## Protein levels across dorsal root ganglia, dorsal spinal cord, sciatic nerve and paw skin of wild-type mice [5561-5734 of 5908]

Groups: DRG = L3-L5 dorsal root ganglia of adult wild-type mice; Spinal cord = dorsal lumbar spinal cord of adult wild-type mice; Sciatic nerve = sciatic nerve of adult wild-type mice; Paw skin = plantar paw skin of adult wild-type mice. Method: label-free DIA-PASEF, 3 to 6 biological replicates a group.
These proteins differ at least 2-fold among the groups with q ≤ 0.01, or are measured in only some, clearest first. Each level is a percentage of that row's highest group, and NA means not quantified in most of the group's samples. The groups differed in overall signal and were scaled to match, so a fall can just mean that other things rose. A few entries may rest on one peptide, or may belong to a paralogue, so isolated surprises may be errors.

Tmem50b (Transmembrane protein 50B) [Q9D1X9]: DRG = 100, Spinal cord = 81, Sciatic nerve = NA, Paw skin = 44; Acrbp (Acrosin-binding protein) [Q3V140]: DRG = 51, Spinal cord = 70, Sciatic nerve = 100, Paw skin = NA; Kiaa1671 (Uncharacterized protein KIAA1671) [Q8BRV5]: DRG = 47, Spinal cord = 100, Sciatic nerve = NA, Paw skin = NA; Smtnl2 (Smoothelin-like protein 2) [Q8CI12]: DRG = NA, Spinal cord = NA, Sciatic nerve = 100, Paw skin = 37; Necab1 (N-terminal EF-hand calcium-binding protein 1) [Q8BG18]: DRG = 100, Spinal cord = 60, Sciatic nerve = 96, Paw skin = NA; Nip7 (60S ribosome subunit biogenesis protein NIP7 homolog) [Q9CXK8]: DRG = 46, Spinal cord = NA, Sciatic nerve = NA, Paw skin = 100; Gys1 (Glycogen [starch] synthase, muscle) [Q9Z1E4]: DRG = 41, Spinal cord = 100, Sciatic nerve = 55, Paw skin = 64; Nrap (Nebulin-related-anchoring protein) [Q80XB4]: DRG = NA, Spinal cord = 44, Sciatic nerve = 100, Paw skin = 70.
Papln (Papilin) [Q9EPX2]: DRG = 96, Spinal cord = NA, Sciatic nerve = 100, Paw skin = 62; Lyz1 (Lysozyme C-1) [P17897]: DRG = 45, Spinal cord = NA, Sciatic nerve = 77, Paw skin = 100; Actr5 (Actin-related protein 5) [Q80US4]: DRG = 59, Spinal cord = NA, Sciatic nerve = 39, Paw skin = 100; Cdc40 (Pre-mRNA-processing factor 17) [Q9DC48]: DRG = 55, Spinal cord = NA, Sciatic nerve = 48, Paw skin = 100; Siae (Sialate O-acetylesterase) [P70665]: DRG = 60, Spinal cord = 47, Sciatic nerve = NA, Paw skin = 100; Gabbr1 (Gamma-aminobutyric acid type B receptor subunit 1) [Q9WV18]: DRG = 100, Spinal cord = 69, Sciatic nerve = NA, Paw skin = NA; Pom121 (Nuclear envelope pore membrane protein POM 121) [Q8K3Z9]: DRG = 100, Spinal cord = 45, Sciatic nerve = NA, Paw skin = 71; Synpo2l (Synaptopodin 2-like protein) [Q8BWB1]: DRG = NA, Spinal cord = NA, Sciatic nerve = 100, Paw skin = 33.
Ighv3-6 (Ig heavy chain V region 3-6) [P18531]: DRG = 45, Spinal cord = NA, Sciatic nerve = 100, Paw skin = NA; Mbl1 (Mannose-binding protein A) [P39039]: DRG = NA, Spinal cord = NA, Sciatic nerve = 53, Paw skin = 100; Smc5 (Structural maintenance of chromosomes protein 5) [Q8CG46]: DRG = NA, Spinal cord = 100, Sciatic nerve = NA, Paw skin = 49; Serpina3m (Serine protease inhibitor A3M) [Q03734]: DRG = 42, Spinal cord = NA, Sciatic nerve = 100, Paw skin = 62; Sarm1 (NAD(+) hydrolase SARM1) [Q6PDS3]: DRG = 85, Spinal cord = 70, Sciatic nerve = 100, Paw skin = NA; Elavl3 (ELAV-like protein 3) [Q60900]: DRG = 68, Spinal cord = 100, Sciatic nerve = NA, Paw skin = NA; Rpe (Ribulose-phosphate 3-epimerase) [Q8VEE0]: DRG = 45, Spinal cord = 56, Sciatic nerve = 100, Paw skin = NA; Ppia (Peptidyl-prolyl cis-trans isomerase A) [P17742]: DRG = 48, Spinal cord = 78, Sciatic nerve = 88, Paw skin = 100.
Clec16a (Protein CLEC16A) [Q80U30]: DRG = 86, Spinal cord = 100, Sciatic nerve = NA, Paw skin = 47; Fam114a1 (Protein Noxp20) [Q9D281]: DRG = 65, Spinal cord = NA, Sciatic nerve = 100, Paw skin = 93; Ppp1r14c (Protein phosphatase 1 regulatory subunit 14C) [Q8R4S0]: DRG = 59, Spinal cord = 43, Sciatic nerve = 47, Paw skin = 100; Psmb9: DRG = 100, Spinal cord = NA, Sciatic nerve = 83, Paw skin = 56; Csf2rb/Csf2rb2 (Cytokine receptor common subunit beta) [P26955]: DRG = 52, Spinal cord = NA, Sciatic nerve = NA, Paw skin = 100; Mrps18a (Large ribosomal subunit protein mL66) [Q99N85]: DRG = 100, Spinal cord = 68, Sciatic nerve = NA, Paw skin = 48; Mrpl50 (Large ribosomal subunit protein mL50) [Q8VDT9]: DRG = 61, Spinal cord = 100, Sciatic nerve = NA, Paw skin = NA; Abcb1a (ATP-dependent translocase ABCB1) [P21447]: DRG = 84, Spinal cord = 68, Sciatic nerve = 100, Paw skin = NA.
Cox7c (Cytochrome c oxidase subunit 7C, mitochondrial) [P17665]: DRG = 55, Spinal cord = 100, Sciatic nerve = NA, Paw skin = NA; Phkb (Phosphorylase b kinase regulatory subunit beta) [Q7TSH2]: DRG = 47, Spinal cord = 85, Sciatic nerve = 100, Paw skin = 53; Mfsd9 (Major facilitator superfamily domain-containing protein 9) [Q8C0T7]: DRG = 79, Spinal cord = 50, Sciatic nerve = NA, Paw skin = 100; Marveld1 (MARVEL domain-containing protein 1) [Q7TQJ1]: DRG = 46, Spinal cord = NA, Sciatic nerve = NA, Paw skin = 100; Mapk7 (Mitogen-activated protein kinase 7) [Q9WVS8]: DRG = 48, Spinal cord = NA, Sciatic nerve = 100, Paw skin = NA; Hsbp1 (Heat shock factor-binding protein 1) [Q9CQZ1]: DRG = 49, Spinal cord = 100, Sciatic nerve = NA, Paw skin = NA; Adcyap1 (Pituitary adenylate cyclase-activating polypeptide) [O70176]: DRG = 49, Spinal cord = 100, Sciatic nerve = NA, Paw skin = NA; Tpbg (Trophoblast glycoprotein) [Q9Z0L0]: DRG = NA, Spinal cord = 66, Sciatic nerve = NA, Paw skin = 100.
Trim72 (Tripartite motif-containing protein 72) [Q1XH17]: DRG = NA, Spinal cord = NA, Sciatic nerve = 41, Paw skin = 100; Fkbp1b (Peptidyl-prolyl cis-trans isomerase FKBP1B) [Q9Z2I2]: DRG = 100, Spinal cord = 65, Sciatic nerve = 89, Paw skin = NA; C8a (Complement component C8 alpha chain) [Q8K182]: DRG = 50, Spinal cord = NA, Sciatic nerve = 100, Paw skin = 39; Timm10 (Mitochondrial import inner membrane translocase subunit Tim10) [P62073]: DRG = 59, Spinal cord = 100, Sciatic nerve = NA, Paw skin = NA; Pde1c (Dual specificity calcium/calmodulin-dependent 3',5'-cyclic nucleotide phosphodiesterase 1C) [Q64338]: DRG = 100, Spinal cord = 69, Sciatic nerve = 93, Paw skin = NA; Nalcn (Sodium leak channel NALCN) [Q8BXR5]: DRG = 48, Spinal cord = 100, Sciatic nerve = NA, Paw skin = NA; Cd63 (CD63 antigen) [P41731]: DRG = 49, Spinal cord = 57, Sciatic nerve = 72, Paw skin = 100; Tubb1/Tubb2a/Tubb2b/… (Tubulin beta-1 chain) [A2AQ07]: DRG = 65, Spinal cord = NA, Sciatic nerve = 100, Paw skin = NA.
Kif1a/Kif1b/Kif1c (Kinesin-like protein KIF1A) [P33173]: DRG = 100, Spinal cord = 68, Sciatic nerve = 85, Paw skin = NA; Csrp3 (Cysteine and glycine-rich protein 3) [P50462]: DRG = NA, Spinal cord = NA, Sciatic nerve = 25, Paw skin = 100; Lyve1 (Lymphatic vessel endothelial hyaluronic acid receptor 1) [Q8BHC0]: DRG = NA, Spinal cord = NA, Sciatic nerve = 55, Paw skin = 100; Tpsb2 (Tryptase beta-2) [P21845]: DRG = 90, Spinal cord = NA, Sciatic nerve = 100, Paw skin = 60; Fam169a (Soluble lamin-associated protein of 75 kDa) [Q5XG69]: DRG = 82, Spinal cord = 73, Sciatic nerve = 100, Paw skin = NA; Hbb-y (Hemoglobin subunit epsilon-Y2) [P02104]: DRG = 71, Spinal cord = 100, Sciatic nerve = NA, Paw skin = 44; Mapk10/Mapk8/Mapk9 (Mitogen-activated protein kinase 10) [Q61831]: DRG = 73, Spinal cord = 100, Sciatic nerve = 80, Paw skin = NA; Kif5a/Kif5b/Kif5c (Kinesin heavy chain isoform 5A) [P33175]: DRG = 84, Spinal cord = 74, Sciatic nerve = 100, Paw skin = NA.
Cuedc2 (CUE domain-containing protein 2) [Q9CXX9]: DRG = 68, Spinal cord = 81, Sciatic nerve = 100, Paw skin = NA; H2bc12/H2bc14/H2bc7 (Histone H2B type 1-K) [Q8CGP1]: DRG = 100, Spinal cord = 68, Sciatic nerve = NA, Paw skin = 86; Gabarapl1 (Gamma-aminobutyric acid receptor-associated protein-like 1) [Q8R3R8]: DRG = 100, Spinal cord = 80, Sciatic nerve = 68, Paw skin = NA; Rgs6 (Regulator of G-protein signaling 6) [Q9Z2H2]: DRG = 100, Spinal cord = 71, Sciatic nerve = 82, Paw skin = NA; Slc35f6 (Solute carrier family 35 member F6) [Q8VE96]: DRG = 65, Spinal cord = 65, Sciatic nerve = NA, Paw skin = 100; Lhfpl2 (LHFPL tetraspan subfamily member 2 protein) [Q8BGA2]: DRG = 100, Spinal cord = 69, Sciatic nerve = 68, Paw skin = NA; Tspan8 (Tetraspanin-8) [Q8R3G9]: DRG = 84, Spinal cord = 66, Sciatic nerve = 100, Paw skin = NA; Cdr2l (Cerebellar degeneration-related protein 2-like) [A2A6T1]: DRG = 100, Spinal cord = 81, Sciatic nerve = 78, Paw skin = NA.
Prkce (Protein kinase C epsilon type) [P16054]: DRG = 77, Spinal cord = 100, Sciatic nerve = 86, Paw skin = NA; Cpa3 (Mast cell carboxypeptidase A) [P15089]: DRG = 66, Spinal cord = NA, Sciatic nerve = 100, Paw skin = 75; Abca8a/Abca9 (ABC-type organic anion transporter ABCA8A) [Q8K442]: DRG = 100, Spinal cord = NA, Sciatic nerve = 79, Paw skin = NA; Ube2d3 (Ubiquitin-conjugating enzyme E2 D3) [P61079]: DRG = 59, Spinal cord = 100, Sciatic nerve = 64, Paw skin = NA; Ppp2r2d (Serine/threonine-protein phosphatase 2A 55 kDa regulatory subunit B delta isoform) [Q925E7]: DRG = 72, Spinal cord = 80, Sciatic nerve = 100, Paw skin = NA; Myot (Myotilin) [Q9JIF9]: DRG = NA, Spinal cord = NA, Sciatic nerve = 100, Paw skin = 51; Hspb7 (Heat shock protein beta-7) [P35385]: DRG = NA, Spinal cord = NA, Sciatic nerve = 49, Paw skin = 100; Emilin1 (EMILIN-1) [Q99K41]: DRG = 73, Spinal cord = NA, Sciatic nerve = 100, Paw skin = 81.
Edil3 (EGF-like repeat and discoidin I-like domain-containing protein 3) [O35474]: DRG = 100, Spinal cord = 82, Sciatic nerve = 79, Paw skin = NA; Ptgds (Prostaglandin-H2 D-isomerase) [O09114]: DRG = 68, Spinal cord = 100, Sciatic nerve = NA, Paw skin = NA; Kera (Keratocan) [O35367]: DRG = NA, Spinal cord = NA, Sciatic nerve = 70, Paw skin = 100; Golt1b (Vesicle transport protein GOT1B) [Q9CR60]: DRG = 100, Spinal cord = NA, Sciatic nerve = NA, Paw skin = 67; Kcnb1 (Potassium voltage-gated channel subfamily B member 1) [Q03717]: DRG = 100, Spinal cord = 76, Sciatic nerve = NA, Paw skin = NA; Pitpnc1 (Cytoplasmic phosphatidylinositol transfer protein 1) [Q8K4R4]: DRG = 100, Spinal cord = 91, Sciatic nerve = 81, Paw skin = NA; Nbeal2 (Neurobeachin-like protein 2) [Q6ZQA0]: DRG = NA, Spinal cord = 100, Sciatic nerve = NA, Paw skin = 71; Shfl (Shiftless antiviral inhibitor of ribosomal frameshifting protein homolog) [Q8CAK3]: DRG = 100, Spinal cord = 84, Sciatic nerve = NA, Paw skin = NA.
Ighv1-61/Ighv1-62-3/Ighv1-72 (Ig heavy chain V region 3) [P01749]: DRG = 72, Spinal cord = NA, Sciatic nerve = 100, Paw skin = NA; Exosc3 (Exosome complex component RRP40) [Q7TQK4]: DRG = 77, Spinal cord = NA, Sciatic nerve = NA, Paw skin = 100; Tmtc1 (Protein O-mannosyl-transferase TMTC1) [Q3UV71]: DRG = 75, Spinal cord = 100, Sciatic nerve = NA, Paw skin = NA; Aldh1a2/Aldh2 (Retinal dehydrogenase 2) [Q62148]: DRG = 86, Spinal cord = 100, Sciatic nerve = NA, Paw skin = 70; Ntaq1 (Protein N-terminal glutamine amidohydrolase) [Q80WB5]: DRG = 100, Spinal cord = 79, Sciatic nerve = NA, Paw skin = NA; B3gat3 (Galactosylgalactosylxylosylprotein 3-beta-glucuronosyltransferase 3) [P58158]: DRG = 100, Spinal cord = 84, Sciatic nerve = NA, Paw skin = NA; Pcp4l1 (Purkinje cell protein 4-like protein 1) [Q6W8Q3]: DRG = 100, Spinal cord = 99, Sciatic nerve = 81, Paw skin = NA; Gpat3 (Glycerol-3-phosphate acyltransferase 3) [Q8C0N2]: DRG = 82, Spinal cord = 95, Sciatic nerve = 100, Paw skin = NA.
Klhl41 (Kelch-like protein 41) [A2AUC9]: DRG = NA, Spinal cord = NA, Sciatic nerve = 70, Paw skin = 100; Rbck1 (RanBP-type and C3HC4-type zinc finger-containing protein 1) [Q9WUB0]: DRG = 100, Spinal cord = 87, Sciatic nerve = 85, Paw skin = NA; Eif1/Eif1b (Eukaryotic translation initiation factor 1) [P48024]: DRG = 100, Spinal cord = 79, Sciatic nerve = NA, Paw skin = NA; Myom1 (Myomesin-1) [Q62234]: DRG = NA, Spinal cord = NA, Sciatic nerve = 71, Paw skin = 100; Slc25a31/Slc25a4/Slc25a5 (ADP/ATP translocase 4) [Q3V132]: DRG = 86, Spinal cord = 100, Sciatic nerve = NA, Paw skin = NA; Tmod4 (Tropomodulin-4) [Q9JLH8]: DRG = NA, Spinal cord = NA, Sciatic nerve = 77, Paw skin = 100; Prrx1 (Paired mesoderm homeobox protein 1) [P63013]: DRG = NA, Spinal cord = NA, Sciatic nerve = 88, Paw skin = 100; Fbp1 (Fructose-1,6-bisphosphatase 1) [Q9QXD6]: DRG = 87, Spinal cord = NA, Sciatic nerve = NA, Paw skin = 100.
Mrs2 (Magnesium transporter MRS2 homolog, mitochondrial) [Q5NCE8]: DRG = 90, Spinal cord = 100, Sciatic nerve = NA, Paw skin = NA; Mup20 (Major urinary protein 20) [Q5FW60]: DRG = NA, Spinal cord = NA, Sciatic nerve = 100, Paw skin = 94; Sypl2 (Synaptophysin-like protein 2) [O89104]: DRG = NA, Spinal cord = NA, Sciatic nerve = 100, Paw skin = 88; Kif5c (Kinesin heavy chain isoform 5C) [P28738]: DRG = 100, Spinal cord = 94, Sciatic nerve = 92, Paw skin = NA; Mtcl1 (Microtubule cross-linking factor 1) [Q3UHU5]: DRG = 100, Spinal cord = 88, Sciatic nerve = NA, Paw skin = NA; Ryr1 (Ryanodine receptor 1) [E9PZQ0]: DRG = NA, Spinal cord = NA, Sciatic nerve = 90, Paw skin = 100; Smyd1 (Histone-lysine N-methyltransferase Smyd1) [P97443]: DRG = NA, Spinal cord = NA, Sciatic nerve = 100, Paw skin = 93; Resf1 (Retroelement silencing factor 1) [Q5DTW7]: DRG = 94, Spinal cord = NA, Sciatic nerve = NA, Paw skin = 100.
Cpm (Carboxypeptidase M) [Q80V42]: DRG = NA, Spinal cord = 100, Sciatic nerve = NA, Paw skin = 96; Atp6v1b1/Atp6v1b2 (V-type proton ATPase subunit B, kidney isoform) [Q91YH6]: DRG = NA, Spinal cord = NA, Sciatic nerve = NA, Paw skin = 100; Rptn (Repetin) [P97347]: DRG = NA, Spinal cord = NA, Sciatic nerve = NA, Paw skin = 100; Alox8 (Polyunsaturated fatty acid lipoxygenase ALOX8) [O35936]: DRG = NA, Spinal cord = NA, Sciatic nerve = NA, Paw skin = 100; Capns2 (Calpain small subunit 2) [Q9D7J7]: DRG = NA, Spinal cord = NA, Sciatic nerve = NA, Paw skin = 100; Dsg3 (Desmoglein-3) [O35902]: DRG = NA, Spinal cord = NA, Sciatic nerve = NA, Paw skin = 100; Alox12e (Polyunsaturated fatty acid (12S)/(13S)-lipoxygenase, epidermal-type) [P55249]: DRG = NA, Spinal cord = NA, Sciatic nerve = NA, Paw skin = 100; Serpinb7 (Serpin B7) [Q9D695]: DRG = NA, Spinal cord = NA, Sciatic nerve = NA, Paw skin = 100.
Gsdmc (Gasdermin-C) [Q99NB5]: DRG = NA, Spinal cord = NA, Sciatic nerve = NA, Paw skin = 100; Sult2b1 (Sulfotransferase 2B1) [O35400]: DRG = NA, Spinal cord = NA, Sciatic nerve = NA, Paw skin = 100; Gsta1/Gsta2 (Glutathione S-transferase A1) [P13745]: DRG = NA, Spinal cord = NA, Sciatic nerve = NA, Paw skin = 100; Serpinb11 (Serpin B11) [Q9CQV3]: DRG = NA, Spinal cord = NA, Sciatic nerve = NA, Paw skin = 100; Sdr16c6 (Short-chain dehydrogenase/reductase family 16C member 6) [Q05A13]: DRG = NA, Spinal cord = NA, Sciatic nerve = NA, Paw skin = 100; Lamb3 (Laminin subunit beta-3) [Q61087]: DRG = NA, Spinal cord = NA, Sciatic nerve = NA, Paw skin = 100; Tuft1 (Tuftelin) [O08970]: DRG = NA, Spinal cord = NA, Sciatic nerve = NA, Paw skin = 100; Sh2d4a (SH2 domain-containing protein 4A) [Q9D7V1]: DRG = NA, Spinal cord = NA, Sciatic nerve = NA, Paw skin = 100.
Fam83b (Protein FAM83B) [Q0VBM2]: DRG = NA, Spinal cord = NA, Sciatic nerve = NA, Paw skin = 100; Sdc1 (Syndecan-1) [P18828]: DRG = NA, Spinal cord = NA, Sciatic nerve = NA, Paw skin = 100; Urah (5-hydroxyisourate hydrolase) [Q9CRB3]: DRG = NA, Spinal cord = NA, Sciatic nerve = NA, Paw skin = 100; IL36RN: DRG = NA, Spinal cord = NA, Sciatic nerve = NA, Paw skin = 100; Zp1 (Zona pellucida sperm-binding protein 1) [Q62005]: DRG = NA, Spinal cord = NA, Sciatic nerve = NA, Paw skin = 100; Il1rn (Interleukin-1 receptor antagonist protein) [P25085]: DRG = NA, Spinal cord = NA, Sciatic nerve = NA, Paw skin = 100; Dsc2 (Desmocollin-2) [P55292]: DRG = NA, Spinal cord = NA, Sciatic nerve = NA, Paw skin = 100; Blzf1 (Golgin-45) [Q8R2X8]: DRG = NA, Spinal cord = NA, Sciatic nerve = NA, Paw skin = 100.
Lypd5 (Ly6/PLAUR domain-containing protein 5) [Q9D7Z7]: DRG = NA, Spinal cord = NA, Sciatic nerve = NA, Paw skin = 100; Clic3 (Chloride intracellular channel protein 3) [Q9D7P7]: DRG = NA, Spinal cord = NA, Sciatic nerve = NA, Paw skin = 100; S100a14 (Protein S100-A14) [Q9D2Q8]: DRG = NA, Spinal cord = NA, Sciatic nerve = NA, Paw skin = 100; Rab25 (Ras-related protein Rab-25) [Q9WTL2]: DRG = NA, Spinal cord = NA, Sciatic nerve = NA, Paw skin = 100; Phrf1 (PHD and RING finger domain-containing protein 1) [A6H619]: DRG = NA, Spinal cord = NA, Sciatic nerve = NA, Paw skin = 100; Gdpd3 (Lysophospholipase D GDPD3) [Q99LY2]: DRG = NA, Spinal cord = NA, Sciatic nerve = NA, Paw skin = 100; Esrp1 (Epithelial splicing regulatory protein 1) [Q3US41]: DRG = NA, Spinal cord = NA, Sciatic nerve = NA, Paw skin = 100; Chit1 (Chitotriosidase-1) [Q9D7Q1]: DRG = NA, Spinal cord = NA, Sciatic nerve = NA, Paw skin = 100.
Dnase2 (Deoxyribonuclease-2-alpha) [P56542]: DRG = NA, Spinal cord = NA, Sciatic nerve = NA, Paw skin = 100; Prim2 (DNA primase large subunit) [P33610]: DRG = NA, Spinal cord = NA, Sciatic nerve = NA, Paw skin = 100; Aox4/Xdh (Aldehyde oxidase 4) [Q3TYQ9]: DRG = NA, Spinal cord = NA, Sciatic nerve = NA, Paw skin = 100; Ugt1a1/Ugt1a6/Ugt1a7 (UDP-glucuronosyltransferase 1A1) [Q63886]: DRG = NA, Spinal cord = NA, Sciatic nerve = NA, Paw skin = 100; Rnase2b (Ribonuclease 2B) [O35292]: DRG = NA, Spinal cord = NA, Sciatic nerve = NA, Paw skin = 100; Tmprss11e (Transmembrane protease serine 11E) [Q5S248]: DRG = NA, Spinal cord = NA, Sciatic nerve = NA, Paw skin = 100; Trex2 (Three prime repair exonuclease 2) [Q9R1A9]: DRG = NA, Spinal cord = NA, Sciatic nerve = NA, Paw skin = 100; Lypd3 (Ly6/PLAUR domain-containing protein 3) [Q91YK8]: DRG = NA, Spinal cord = NA, Sciatic nerve = NA, Paw skin = 100.
Mab21l4 (Protein mab-21-like 4) [Q8CEZ4]: DRG = NA, Spinal cord = NA, Sciatic nerve = NA, Paw skin = 100; Serpinb2 (Plasminogen activator inhibitor 2, macrophage) [P12388]: DRG = NA, Spinal cord = NA, Sciatic nerve = NA, Paw skin = 100; Far2 (Fatty acyl-CoA reductase 2) [Q7TNT2]: DRG = NA, Spinal cord = NA, Sciatic nerve = NA, Paw skin = 100; Evpl (Envoplakin) [Q9D952]: DRG = NA, Spinal cord = NA, Sciatic nerve = NA, Paw skin = 100; Col17a1 (Collagen alpha-1(XVII) chain) [Q07563]: DRG = NA, Spinal cord = NA, Sciatic nerve = NA, Paw skin = 100; Nccrp1 (F-box only protein 50) [G3X9C2]: DRG = NA, Spinal cord = NA, Sciatic nerve = NA, Paw skin = 100; Fam25c: DRG = NA, Spinal cord = NA, Sciatic nerve = NA, Paw skin = 100; Klk8 (Kallikrein-8) [Q61955]: DRG = NA, Spinal cord = NA, Sciatic nerve = NA, Paw skin = 100.
Aloxe3 (Hydroperoxide isomerase ALOXE3) [Q9WV07]: DRG = NA, Spinal cord = NA, Sciatic nerve = NA, Paw skin = 100; Serpina3b (Serine protease inhibitor A3B) [Q8BYY9]: DRG = NA, Spinal cord = NA, Sciatic nerve = NA, Paw skin = 100; Stfa3 (Stefin-3) [P35173]: DRG = NA, Spinal cord = NA, Sciatic nerve = NA, Paw skin = 100; Slurp2 (Secreted Ly-6/uPAR domain-containing protein 2) [P0DP59]: DRG = NA, Spinal cord = NA, Sciatic nerve = NA, Paw skin = 100; Ap1m2 (AP-1 complex subunit mu-2) [Q9WVP1]: DRG = NA, Spinal cord = NA, Sciatic nerve = NA, Paw skin = 100; Nlrp10 (NACHT, LRR and PYD domains-containing protein 10) [Q8CCN1]: DRG = NA, Spinal cord = NA, Sciatic nerve = NA, Paw skin = 100; Psapl1 (Proactivator polypeptide-like 1) [Q8C1C1]: DRG = NA, Spinal cord = NA, Sciatic nerve = NA, Paw skin = 100; Dnase1l2 (Deoxyribonuclease-1-like 2) [Q9D1G0]: DRG = NA, Spinal cord = NA, Sciatic nerve = NA, Paw skin = 100.
Anxa9 (Annexin A9) [Q9JHQ0]: DRG = NA, Spinal cord = NA, Sciatic nerve = NA, Paw skin = 100; Rab38 (Ras-related protein Rab-38) [Q8QZZ8]: DRG = NA, Spinal cord = NA, Sciatic nerve = NA, Paw skin = 100; Gk5 (Glycerol kinase 5) [Q8BX05]: DRG = NA, Spinal cord = NA, Sciatic nerve = NA, Paw skin = 100; Rdh12 (Retinol dehydrogenase 12) [Q8BYK4]: DRG = NA, Spinal cord = NA, Sciatic nerve = NA, Paw skin = 100; Fam83g (Protein FAM83G) [Q5SWY7]: DRG = NA, Spinal cord = NA, Sciatic nerve = NA, Paw skin = 100; Aqp5 (Aquaporin-5) [Q9WTY4]: DRG = NA, Spinal cord = NA, Sciatic nerve = NA, Paw skin = 100; Fgfbp1 (Fibroblast growth factor-binding protein 1) [O70514]: DRG = NA, Spinal cord = NA, Sciatic nerve = NA, Paw skin = 100; Ly6g6c (Lymphocyte antigen 6 complex locus protein G6c) [Q9Z1Q4]: DRG = NA, Spinal cord = NA, Sciatic nerve = NA, Paw skin = 100.
Cysrt1 (Cysteine-rich tail protein 1) [Q9D1E4]: DRG = NA, Spinal cord = NA, Sciatic nerve = NA, Paw skin = 100; Ifi202 (Interferon-activable protein 202) [Q9R002]: DRG = NA, Spinal cord = NA, Sciatic nerve = NA, Paw skin = 100; Cldn4 (Claudin-4) [O35054]: DRG = NA, Spinal cord = NA, Sciatic nerve = NA, Paw skin = 100; Chmp1b1/Chmp1b2 (Charged multivesicular body protein 1B1) [Q99LU0]: DRG = NA, Spinal cord = NA, Sciatic nerve = NA, Paw skin = 100; Tsga10 (Testis-specific gene 10 protein) [Q6NY15]: DRG = NA, Spinal cord = NA, Sciatic nerve = NA, Paw skin = 100; Plekhn1 (Probable pleckstrin homology domain-containing family N member 1) [Q8C886]: DRG = NA, Spinal cord = NA, Sciatic nerve = NA, Paw skin = 100.